Fecal bile acids in gnotobiotic Il10-deficient mice colonized with pathobiont strains, the GUT-103 consortium, or both

Germ-free Il10-deficient mice, which develop chronic colitis when colonized with provocative bacteria, were colonized with a defined set of colitis-inducing strains (EER), with the 17-strain live biotherapeutic consortium GUT-103, or with both in either order. Giving GUT-103 after EER tests it as a therapy, and giving it before EER tests it as prevention. Unconjugated bile acids were quantified in feces by targeted LC-MS/MS. Mice make primary bile acids such as cholic, chenodeoxycholic and the muricholic acids and conjugate them to taurine; gut bacteria free them with bile salt hydrolases and convert some into secondary bile acids such as lithocholic acid.

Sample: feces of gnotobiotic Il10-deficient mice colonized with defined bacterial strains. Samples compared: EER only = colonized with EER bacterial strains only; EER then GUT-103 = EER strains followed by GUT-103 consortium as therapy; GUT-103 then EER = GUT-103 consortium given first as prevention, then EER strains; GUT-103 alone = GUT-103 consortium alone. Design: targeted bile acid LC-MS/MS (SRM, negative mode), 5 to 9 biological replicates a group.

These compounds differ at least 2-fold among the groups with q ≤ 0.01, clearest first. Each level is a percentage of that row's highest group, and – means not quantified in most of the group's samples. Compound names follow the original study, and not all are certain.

| compound | EER only | EER then GUT-103 | GUT-103 then EER | GUT-103 alone |
| --- | --- | --- | --- | --- |
| beta-Muricholic acid | 1 | 82 | 56 | 100 |
| alpha-Muricholic acid | 2 | 98 | 77 | 100 |
| Ursodeoxycholic acid | 4 | 94 | 67 | 100 |
| Chenodeoxycholic acid | 5 | 67 | 100 | 64 |
| Cholic acid | 19 | 39 | 58 | 100 |
| Lithocholic acid | 40 | 70 | 100 | 84 |

Unconjugated beta- and alpha-muricholic acid, ursodeoxycholic acid and chenodeoxycholic acid stay at a few percent of their peak in mice carrying the EER strains alone, and they rise wherever GUT-103 is present. This fits GUT-103 bringing bile salt hydrolase activity that frees host-conjugated bile acids. Levels vary considerably between mice within groups.